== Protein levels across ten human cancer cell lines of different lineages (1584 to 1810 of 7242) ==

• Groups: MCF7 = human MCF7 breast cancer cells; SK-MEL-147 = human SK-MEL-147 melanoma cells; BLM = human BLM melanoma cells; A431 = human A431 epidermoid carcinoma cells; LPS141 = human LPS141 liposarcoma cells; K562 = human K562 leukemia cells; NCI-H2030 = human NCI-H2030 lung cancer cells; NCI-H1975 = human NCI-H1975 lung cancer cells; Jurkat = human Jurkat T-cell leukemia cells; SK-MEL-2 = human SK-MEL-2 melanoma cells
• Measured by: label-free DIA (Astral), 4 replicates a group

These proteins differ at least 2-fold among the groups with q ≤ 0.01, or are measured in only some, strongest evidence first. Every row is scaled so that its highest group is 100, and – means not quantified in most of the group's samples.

Gene name	Accession	Protein	MCF7	SK-MEL-147	BLM	A431	LPS141	K562	NCI-H2030	NCI-H1975	Jurkat	SK-MEL-2
DOCK2	Q92608	Dedicator of cytokinesis protein 2	–	–	–	–	–	5	–	–	100	–
KIF1C	O43896	Kinesin-like protein KIF1C	95	48	53	51	39	22	59	100	23	19
NGLY1	Q96IV0	Peptide-N(4)-(N-acetyl-beta-glucosaminyl)asparagine amidase	14	28	47	25	36	100	25	45	38	55
CEP41	Q9BYV8	Centrosomal protein of 41 kDa	52	52	49	100	52	19	49	81	52	97
CENPE	Q02224	Centromere-associated protein E	16	33	100	24	50	58	24	35	41	27
FADS3	Q9Y5Q0	Fatty acid desaturase 3	29	71	31	100	34	47	20	48	8	20
USP8	P40818	Ubiquitin carboxyl-terminal hydrolase 8	100	36	29	42	64	51	41	25	32	46
EXOC6B	Q9Y2D4	Exocyst complex component 6B	82	41	53	61	100	13	82	65	75	61
SKIC3	Q6PGP7	Superkiller complex protein 3	39	74	39	55	57	–	64	59	27	100
EIF4G2	P78344	Eukaryotic translation initiation factor 4 gamma 2	35	68	100	47	59	32	33	56	60	43
TMED8	Q6PL24	Protein TMED8	73	31	56	73	20	37	74	100	69	62
ACAD9	Q9H845	Complex I assembly factor ACAD9, mitochondrial	100	55	76	84	62	32	40	41	66	57
MGAT1	P26572	Alpha-1,3-mannosyl-glycoprotein 2-beta-N-acetylglucosaminyltransferase	63	54	100	95	54	23	77	67	19	80
ABCB7	O75027	Iron-sulfur clusters transporter ABCB7, mitochondrial	25	52	64	70	67	58	65	100	52	46
PDF	Q9HBH1	Peptide deformylase, mitochondrial	79	72	59	26	20	72	35	45	100	93
YWHAH	Q04917	14-3-3 protein eta	58	54	46	39	60	37	57	100	54	22
FMR1	Q06787	Fragile X messenger ribonucleoprotein 1	100	56	56	65	83	26	26	89	37	70
MCM7	P33993	DNA replication licensing factor MCM7	59	55	49	57	61	89	70	51	100	29
PDIA4	P13667	Protein disulfide-isomerase A4	75	60	31	100	43	70	89	73	53	59
MCCC1	Q96RQ3	Methylcrotonoyl-CoA carboxylase subunit alpha, mitochondrial	100	25	34	77	27	63	20	61	27	68
PRKAR1A	P10644	cAMP-dependent protein kinase type I-alpha regulatory subunit	73	53	47	58	99	27	100	48	79	48
ELP1	O95163	Elongator complex protein 1	55	52	100	29	51	72	72	84	63	42
GRK6	P43250	G protein-coupled receptor kinase 6	54	22	19	18	26	57	26	19	100	43
PLCD3	Q8N3E9	1-phosphatidylinositol 4,5-bisphosphate phosphodiesterase delta-3	100	24	20	54	31	13	23	30	–	25
OVCA2	Q8WZ82	Esterase OVCA2	100	64	27	45	66	24	68	70	20	56
GTF2I	P78347	General transcription factor II-I	100	42	37	58	30	42	52	70	39	52
DLG1	Q12959	Disks large homolog 1	69	44	41	100	69	28	35	85	29	41
TTC4	O95801	Tetratricopeptide repeat protein 4	29	66	53	78	100	79	40	44	77	37
MAN1A2	O60476	Mannosyl-oligosaccharide 1,2-alpha-mannosidase IB	70	35	27	100	89	46	23	37	44	74
HSD17B10	Q99714	3-hydroxyacyl-CoA dehydrogenase type-2	100	52	25	64	65	81	51	81	75	61
PANK4	Q9NVE7	4'-phosphopantetheine phosphatase	69	30	84	69	100	93	35	37	39	28
ATL2	Q8NHH9	Atlastin-2	59	75	55	66	60	58	100	50	22	60
ETFA	P13804	Electron transfer flavoprotein subunit alpha, mitochondrial	78	27	41	48	38	100	56	53	22	50
PLPP2	O43688	Phospholipid phosphatase 2	51	100	52	26	48	–	64	25	–	11
HMGB3	O15347	High mobility group protein B3	100	49	26	39	59	43	34	27	38	29
RAB8B	Q92930	Ras-related protein Rab-8B	15	32	21	28	100	30	19	19	83	64
ME1	P48163	NADP-dependent malic enzyme	63	22	–	100	83	18	53	49	–	35
ATP6V0A2	Q9Y487	V-type proton ATPase 116 kDa subunit a 2	96	30	61	47	42	53	25	32	78	100
ABCB8	Q9NUT2	Mitochondrial potassium channel ATP-binding subunit	54	18	28	34	27	100	44	65	71	56
PIN1	Q13526	Peptidyl-prolyl cis-trans isomerase NIMA-interacting 1	34	14	48	40	62	56	68	100	87	52
VAPA	Q9P0L0	Vesicle-associated membrane protein-associated protein A	39	25	46	59	46	100	37	41	41	44
NKRF	O15226	NF-kappa-B-repressing factor	53	30	41	63	53	77	36	100	60	72
SFXN2	Q96NB2	Sideroflexin-2	100	19	10	9	12	22	14	10	21	29
STX16	O14662	Syntaxin-16	100	28	29	32	28	33	45	36	22	38
HIBCH	Q6NVY1	3-hydroxyisobutyryl-CoA hydrolase, mitochondrial	40	71	54	40	28	77	100	46	78	49
CSNK2A2	P19784	Casein kinase II subunit alpha'	31	89	81	75	68	75	100	83	93	72
BAZ1A	Q9NRL2	Bromodomain adjacent to zinc finger domain protein 1A	80	80	43	53	54	39	30	78	100	39
RDH13	Q8NBN7	Retinol dehydrogenase 13	40	–	25	22	15	100	42	48	30	28
RNF138	Q8WVD3	E3 ubiquitin-protein ligase RNF138	13	45	51	36	36	55	–	21	100	29
CA13	Q8N1Q1	Carbonic anhydrase 13	–	44	64	29	100	53	27	12	–	42
ICAM1	P05362	Intercellular adhesion molecule 1	8	10	17	72	52	69	–	62	–	100
FAM177A1	Q8N128	Protein FAM177A1	94	24	19	28	28	23	100	36	27	33
PPIB	P23284	Peptidyl-prolyl cis-trans isomerase B	81	93	51	100	98	55	87	56	31	66
ALG5	Q9Y673	Dolichyl-phosphate beta-glucosyltransferase	100	83	60	46	62	68	36	15	57	37
PIK3R1	P27986	Phosphatidylinositol 3-kinase regulatory subunit alpha	44	32	26	29	36	20	32	13	100	59
MAN2A1	Q16706	Alpha-mannosidase 2	100	64	83	99	96	18	39	85	47	87
SDSL	Q96GA7	Serine dehydratase-like	84	11	–	25	39	63	100	62	–	25
TNFAIP8	O95379	Tumor necrosis factor alpha-induced protein 8	9	15	17	21	28	31	9	24	100	13
KLC2	Q9H0B6	Kinesin light chain 2	53	55	67	49	100	32	46	67	21	46
HS1BP3	Q53T59	HCLS1-binding protein 3	85	60	24	77	86	41	97	53	41	100
PAIP1	Q9H074	Polyadenylate-binding protein-interacting protein 1	67	55	34	64	73	46	100	79	24	30
PDE6D	O43924	Retinal rod rhodopsin-sensitive cGMP 3',5'-cyclic phosphodiesterase subunit delta	57	18	56	65	42	15	27	54	100	62
SNX4	O95219	Sorting nexin-4	70	41	40	96	99	20	59	44	20	100
TMED1	Q13445	Transmembrane emp24 domain-containing protein 1	64	33	31	24	43	20	50	100	24	64
TRPS1	Q9UHF7	Zinc finger transcription factor Trps1	100	28	19	11	23	9	–	–	–	–
MON2	Q7Z3U7	Protein MON2 homolog	100	67	98	60	76	38	55	43	28	66
PAK4	O96013	Serine/threonine-protein kinase PAK 4	100	55	69	61	77	36	77	27	33	39
WDR81	Q562E7	WD repeat-containing protein 81	29	34	24	30	21	38	47	42	24	100
MYL9/MYL12B/MYL12A	P24844	Myosin regulatory light polypeptide 9	42	74	62	42	69	18	42	100	44	32
INCENP	Q9NQS7	Inner centromere protein	25	58	100	33	62	91	57	56	71	47
HLA-E	P13747	HLA class I histocompatibility antigen, alpha chain E	16	24	14	100	18	9	21	39	21	19
CCDC134	Q9H6E4	Coiled-coil domain-containing protein 134	18	16	17	26	30	17	22	25	34	100
NFAT5	O94916	Nuclear factor of activated T-cells 5	17	25	64	100	50	38	97	54	16	53
SIGMAR1	Q99720	Sigma non-opioid intracellular receptor 1	8	20	59	49	31	14	30	51	54	100
COX7A2	P14406	Cytochrome c oxidase subunit 7A2, mitochondrial	100	37	61	45	34	12	58	39	36	46
SUPT5H	O00267	Transcription elongation factor SPT5	55	94	100	53	62	75	67	31	45	92
SCD5	Q86SK9	Stearoyl-CoA desaturase 5	13	20	100	16	25	–	9	–	34	–
RAB21	Q9UL25	Ras-related protein Rab-21	70	41	33	45	100	32	17	29	44	41
DUSP3	P51452	Dual specificity protein phosphatase 3	61	64	73	58	75	20	61	52	36	100
DDI2	Q5TDH0	Protein DDI1 homolog 2	53	23	39	37	66	100	27	23	88	26
COG1	Q8WTW3	Conserved oligomeric Golgi complex subunit 1	100	49	39	48	41	34	39	22	40	37
MYD88	Q99836	Myeloid differentiation primary response protein MyD88	97	93	19	54	100	90	–	97	83	90
GFM1	Q96RP9	Elongation factor G, mitochondrial	55	74	72	100	53	80	31	80	64	81
JPH1	Q9HDC5	Junctophilin-1	25	46	–	42	28	–	11	–	100	16
AGAP3	Q96P47	Arf-GAP with GTPase, ANK repeat and PH domain-containing protein 3	57	42	37	35	19	100	31	48	21	79
RNF25	Q96BH1	E3 ubiquitin-protein ligase RNF25	46	100	75	31	57	26	59	40	34	68
CAPN2	P17655	Calpain-2 catalytic subunit	9	100	80	86	59	54	19	98	11	40
NBN	O60934	Nibrin	54	25	62	68	71	83	100	75	37	40
FBXW11	Q9UKB1	F-box/WD repeat-containing protein 11	58	84	72	58	100	10	45	65	61	64
ARRDC1	Q8N5I2	Arrestin domain-containing protein 1	100	25	27	49	10	23	14	23	22	28
TNS3	Q68CZ2	Tensin-3	18	38	47	36	71	–	74	100	–	69
LASP1	Q14847	LIM and SH3 domain protein 1	43	43	54	100	51	42	92	48	32	23
DDX21	Q9NR30	Nucleolar RNA helicase 2	33	78	100	59	48	80	55	62	33	59
TJP3	O95049	Tight junction protein ZO-3	100	–	–	6	–	–	37	–	–	–
SKA3	Q8IX90	Spindle and kinetochore-associated protein 3	20	51	100	74	42	71	42	56	51	27
P4HB	P07237	Protein disulfide-isomerase	100	48	38	76	77	47	68	47	34	39
RABEP2	Q9H5N1	Rab GTPase-binding effector protein 2	100	37	42	43	45	20	50	43	34	38
RBFOX2	O43251	RNA binding protein fox-1 homolog 2	32	77	53	53	100	29	77	87	16	42
ARSB	P15848	Arylsulfatase B	12	34	40	28	73	13	100	31	22	38
SURF1	Q15526	Surfeit locus protein 1	100	23	24	18	26	30	42	27	34	53
KATNB1	Q9BVA0	Katanin p80 WD40 repeat-containing subunit B1	18	65	50	49	37	60	72	56	100	73
TIPRL	O75663	TIP41-like protein	23	34	66	54	53	70	53	44	100	58
DHPS	P49366	Deoxyhypusine synthase	35	77	33	47	25	30	63	100	81	34
CDIPT	O14735	CDP-diacylglycerol--inositol 3-phosphatidyltransferase	100	26	29	31	28	20	43	37	28	51
FTO	Q9C0B1	Alpha-ketoglutarate-dependent dioxygenase FTO	21	72	74	28	53	20	100	79	65	49
SYNPO	Q8N3V7	Synaptopodin	–	88	20	–	100	–	9	39	–	16
VPS26A	O75436	Vacuolar protein sorting-associated protein 26A	55	64	94	76	47	57	100	78	30	72
BRD1	O95696	Bromodomain-containing protein 1	50	47	34	42	60	37	29	29	100	16
KIFC1	Q9BW19	Kinesin-like protein KIFC1	38	59	61	27	73	100	79	56	56	53
SLC7A1	P30825	High affinity cationic amino acid transporter 1	41	82	100	29	65	38	32	20	80	34
DCAF7	P61962	DDB1- and CUL4-associated factor 7	100	28	23	33	34	53	34	29	53	30
VTI1B	Q9UEU0	Vesicle transport through interaction with t-SNAREs homolog 1B	73	43	46	24	32	24	71	100	33	34
NME7	Q9Y5B8	Nucleoside diphosphate kinase homolog 7	33	57	94	83	56	45	29	84	100	52
SLC1A5	Q15758	Neutral amino acid transporter B(0)	53	54	100	53	58	66	29	51	30	55
VAMP3/VAMP2	Q15836	Vesicle-associated membrane protein 3	71	61	100	72	98	31	84	88	19	63
TRAPPC8	Q9Y2L5	Trafficking protein particle complex subunit 8	51	54	59	71	67	100	21	65	94	81
NUSAP1	Q9BXS6	Nucleolar and spindle-associated protein 1	24	51	49	51	72	65	100	37	38	41
PRKCB	P05771	Protein kinase C beta type	–	–	–	–	6	100	–	–	32	–
GGCT	O75223	Gamma-glutamylcyclotransferase	84	32	26	100	33	45	59	44	27	57
OCRL	Q01968	Inositol polyphosphate 5-phosphatase OCRL	73	31	40	78	73	24	59	100	21	52
BCS1L	Q9Y276	Mitochondrial chaperone BCS1	79	60	72	26	39	93	100	90	66	75
RNH1	P13489	Ribonuclease inhibitor	60	79	100	59	30	73	36	59	45	82
TRMT2A	Q8IZ69	tRNA (uracil-5-)-methyltransferase homolog A	25	29	19	40	29	100	20	23	26	32
CDKN1A	P38936	Cyclin-dependent kinase inhibitor 1	100	88	–	–	59	–	9	8	–	–
VPS4B	O75351	Vacuolar protein sorting-associated protein 4B	54	76	89	100	45	22	66	50	77	65
MYO5A	Q9Y4I1	Unconventional myosin-Va	34	37	43	32	100	–	54	36	24	78
KIAA1671	Q9BY89	Uncharacterized protein KIAA1671	40	12	43	100	20	–	41	63	–	27
PARD6B	Q9BYG5	Partitioning defective 6 homolog beta	100	12	13	14	–	22	41	12	11	15
CPEB4	Q17RY0	Cytoplasmic polyadenylation element-binding protein 4	15	32	89	–	63	100	16	15	11	71
TM9SF4	Q92544	Transmembrane 9 superfamily member 4	95	73	100	55	56	28	75	74	32	85
TXNRD2	Q9NNW7	Thioredoxin reductase 2, mitochondrial	39	24	17	38	26	100	72	24	17	66
ARHGAP1	Q07960	Rho GTPase-activating protein 1	78	100	74	59	44	25	41	84	43	94
RHOC	P08134	Rho-related GTP-binding protein RhoC	32	24	18	100	68	33	57	39	17	56
SLAIN2	Q9P270	SLAIN motif-containing protein 2	29	84	64	36	42	48	34	100	53	52
CHEK2	O96017	Serine/threonine-protein kinase Chk2	25	18	15	24	16	30	100	42	53	16
NFIX	Q14938	Nuclear factor 1 X-type	12	44	82	27	54	11	9	100	13	44
VPS45	Q9NRW7	Vacuolar protein sorting-associated protein 45	100	39	41	33	32	27	40	41	27	39
GLG1	Q92896	Golgi apparatus protein 1	69	58	63	100	82	31	80	97	79	55
PRKD1	Q15139	Serine/threonine-protein kinase D1	10	67	–	–	72	–	49	29	–	100
TMEM164	Q5U3C3	Transmembrane protein 164	63	14	13	18	13	22	22	42	7	100
EXT2	Q93063	Exostosin-2	–	62	100	70	90	19	37	64	20	54
GALE	Q14376	UDP-glucose 4-epimerase	34	23	46	56	34	63	73	23	36	100
RPP25	Q9BUL9	Ribonuclease P protein subunit p25	51	–	80	70	18	47	100	41	–	64
GNAS	Q5JWF2	Guanine nucleotide-binding protein G(s) subunit alpha isoforms XLas	100	34	43	15	45	14	38	24	32	19
NUDT3	O95989	Diphosphoinositol polyphosphate phosphohydrolase 1	56	60	37	22	34	100	86	72	76	42
METAP2	P50579	Methionine aminopeptidase 2	44	78	87	100	73	52	62	22	30	93
MAPRE2	Q15555	Microtubule-associated protein RP/EB family member 2	–	29	29	32	40	79	30	24	100	57
METTL26	Q96S19	Methyltransferase-like 26	100	50	51	44	18	37	38	23	63	31
DIAPH2	O60879	Protein diaphanous homolog 2	26	26	25	–	–	–	100	21	–	37
TGFBI	Q15582	Transforming growth factor-beta-induced protein ig-h3	–	100	13	10	43	–	–	49	–	12
CHAC2	Q8WUX2	Glutathione-specific gamma-glutamylcyclotransferase 2	16	71	50	55	50	58	100	42	86	48
DCPS	Q96C86	m7GpppX diphosphatase	41	73	29	41	33	48	76	75	61	100
PLA2G4A	P47712	Cytosolic phospholipase A2	–	10	–	–	21	–	100	–	–	–
TRIP10	Q15642	Cdc42-interacting protein 4	17	36	24	61	34	44	100	87	11	10
CLPB	Q9H078	Mitochondrial disaggregase	78	62	87	28	43	56	46	100	90	53
ZNF385A	Q96PM9	Zinc finger protein 385A	100	35	–	86	15	66	–	43	18	34
RNF126	Q9BV68	E3 ubiquitin-protein ligase RNF126	22	100	66	78	72	95	69	86	92	85
HDAC6	Q9UBN7	Protein deacetylase HDAC6	30	20	25	48	28	100	46	53	56	17
IFRD2	Q12894	Interferon-related developmental regulator 2	19	100	81	41	50	27	34	75	43	40
LIN28B	Q6ZN17	Protein lin-28 homolog B	–	–	6	–	–	100	–	–	–	29
ACTR3	P61158	Actin-related protein 3	84	100	69	63	80	32	86	72	60	79
RBM19	Q9Y4C8	Probable RNA-binding protein 19	40	39	55	30	100	22	38	29	56	38
ADSL	P30566	Adenylosuccinate lyase	26	63	68	49	63	76	100	72	89	62
ID1	P41134	DNA-binding protein inhibitor ID-1	24	100	11	56	32	9	67	29	11	9
CD40	P25942	Tumor necrosis factor receptor superfamily member 5	–	–	11	100	28	–	–	37	–	10
FNBP1L	Q5T0N5	Formin-binding protein 1-like	76	32	–	77	53	12	100	–	48	88
TIMM44	O43615	Mitochondrial import inner membrane translocase subunit TIM44	34	37	40	47	52	100	44	75	63	51
MCM4	P33991	DNA replication licensing factor MCM4	55	54	52	59	64	87	64	50	100	28
MDH2	P40926	Malate dehydrogenase, mitochondrial	63	31	34	36	27	100	55	52	36	62
TPP2	P29144	Tripeptidyl-peptidase 2	33	89	63	76	100	86	49	66	56	47
FOXK2	Q01167	Forkhead box protein K2	81	64	42	80	100	58	25	23	87	55
PLEKHA1	Q9HB21	Pleckstrin homology domain-containing family A member 1	44	31	27	56	26	–	10	18	100	58
CHMP4A	Q9BY43	Charged multivesicular body protein 4a	96	59	42	30	35	76	100	71	95	22
PTEN	P60484	Phosphatidylinositol 3,4,5-trisphosphate 3-phosphatase and dual-specificity protein phosphatase PTEN	56	–	18	42	29	10	29	100	–	27
EPN1	Q9Y6I3	Epsin-1	48	85	44	35	61	63	65	100	34	27
SNX7	Q9UNH6	Sorting nexin-7	44	16	24	100	88	–	61	24	–	30
MAPK1	P28482	Mitogen-activated protein kinase 1	28	43	40	77	57	100	36	58	43	34
TERF2IP	Q9NYB0	Telomeric repeat-binding factor 2-interacting protein 1	56	74	26	31	57	62	52	31	100	54
RAB11FIP1	Q6WKZ4	Rab11 family-interacting protein 1	57	30	–	92	31	99	24	100	58	26
TMEM109	Q9BVC6	Voltage-gated monoatomic cation channel TMEM109	36	100	60	29	55	24	37	60	57	34
TRABD	Q9H4I3	TraB domain-containing protein	28	37	34	97	46	44	50	53	100	23
STK4	Q13043	Serine/threonine-protein kinase 4	21	51	100	57	37	34	58	32	92	57
MOB3A	Q96BX8	MOB kinase activator 3A	26	36	32	58	100	22	44	57	91	22
FTSJ3	Q8IY81	pre-rRNA 2'-O-ribose RNA methyltransferase FTSJ3	100	75	38	58	57	45	45	27	50	67
ARHGEF16	Q5VV41	Rho guanine nucleotide exchange factor 16	100	–	–	30	24	–	26	14	–	–
MIF	P14174	Macrophage migration inhibitory factor	100	61	41	93	31	35	90	80	17	72
ECHDC1	Q9NTX5	Ethylmalonyl-CoA decarboxylase	21	31	22	39	35	26	–	25	21	100
ARPC3	O15145	Actin-related protein 2/3 complex subunit 3	92	97	65	72	77	30	100	79	51	71
NDRG3	Q9UGV2	Protein NDRG3	30	52	57	91	38	32	100	54	46	37
CLIC1	O00299	Chloride intracellular channel protein 1	42	47	42	26	43	100	56	44	23	28
CHD1	O14646	Chromodomain-helicase-DNA-binding protein 1	32	74	68	35	57	58	37	40	100	80
ATAT1	Q5SQI0	Alpha-tubulin N-acetyltransferase 1	36	89	27	100	29	14	67	43	65	62
PRR11	Q96HE9	Proline-rich protein 11	56	35	80	51	100	24	48	30	19	30
HID1	Q8IV36	Protein HID1	100	–	–	6	–	–	4	–	4	–
PLIN2	Q99541	Perilipin-2	–	10	31	–	73	100	46	9	34	–
C19orf47	Q8N9M1	Uncharacterized protein C19orf47	53	91	76	50	61	87	64	15	100	48
SMS	P52788	Spermine synthase	46	100	62	64	43	39	55	89	28	62
ANKRD2	Q9GZV1	Ankyrin repeat domain-containing protein 2	–	–	–	30	–	–	100	–	–	4
NUMA1	Q14980	Nuclear mitotic apparatus protein 1	77	100	70	35	45	49	38	64	54	38
CLIP2	Q9UDT6	CAP-Gly domain-containing linker protein 2	–	42	27	97	56	16	27	100	–	79
PHLPP1	O60346	PH domain leucine-rich repeat-containing protein phosphatase 1	11	7	21	100	14	11	11	20	–	54
SMAD3	P84022	Mothers against decapentaplegic homolog 3	62	61	40	95	60	100	83	65	12	35
UBAC2	Q8NBM4	Ubiquitin-associated domain-containing protein 2	35	33	17	51	100	28	34	29	35	40
LGALSL	Q3ZCW2	Galectin-related protein	66	34	15	97	55	–	100	22	75	41
GDAP1	Q8TB36	Ganglioside-induced differentiation-associated protein 1	36	69	–	38	38	10	100	27	33	53
FBXL20	Q96IG2	F-box/LRR-repeat protein 20	12	43	19	34	42	100	31	39	35	34
TIMMDC1	Q9NPL8	Complex I assembly factor TIMMDC1, mitochondrial	28	31	50	100	52	30	26	55	44	64
VARS2	Q5ST30	Valine--tRNA ligase, mitochondrial	49	27	18	29	23	56	100	27	69	65
PLCG2	P16885	1-phosphatidylinositol 4,5-bisphosphate phosphodiesterase gamma-2	24	18	–	28	30	19	54	–	100	39
RAB38	P57729	Ras-related protein Rab-38	–	14	13	33	–	–	–	–	–	100
PEX6	Q13608	Peroxisomal ATPase PEX6	16	16	27	100	28	77	63	18	61	36
SEC31A	O94979	Protein transport protein Sec31A	68	59	100	43	72	67	46	91	28	82
CYSTM1	Q9H1C7	Cysteine-rich and transmembrane domain-containing protein 1	15	15	30	40	28	79	41	25	31	100
PTPRJ	Q12913	Receptor-type tyrosine-protein phosphatase eta	42	23	45	22	57	15	61	100	–	27
HDDC3	Q8N4P3	Guanosine-3',5'-bis(diphosphate) 3'-pyrophosphohydrolase MESH1	72	73	29	15	9	100	50	–	26	43
PUS1	Q9Y606	Pseudouridylate synthase 1 homolog	87	55	58	49	29	89	33	43	100	37
ACAT2	Q9BWD1	Acetyl-CoA acetyltransferase, cytosolic	42	37	42	34	28	64	61	29	100	42
TLN1	Q9Y490	Talin-1	34	55	100	48	69	80	63	84	60	74
NPC1	O15118	NPC intracellular cholesterol transporter 1	32	31	56	47	61	33	13	55	17	100
TOMM34	Q15785	Mitochondrial import receptor subunit TOM34	28	100	87	85	46	47	97	53	30	70
GIPC1	O14908	PDZ domain-containing protein GIPC1	100	74	44	95	64	25	46	48	21	92
FAM120A	Q9NZB2	Constitutive coactivator of PPAR-gamma-like protein 1	95	63	52	56	51	31	57	100	65	53
RELCH	Q9P260	RAB11-binding protein RELCH	47	35	65	100	45	23	87	76	35	66
FMC1	Q96HJ9	Protein FMC1 homolog	100	29	24	19	35	46	59	55	50	40
TSPAN6	O43657	Tetraspanin-6	52	68	54	94	100	–	12	90	–	69
DYNC1I2	Q13409	Cytoplasmic dynein 1 intermediate chain 2	57	74	66	36	70	46	100	64	33	56
PRXL2B	Q8TBF2	Prostamide/prostaglandin F synthase	82	43	100	47	28	22	20	26	38	69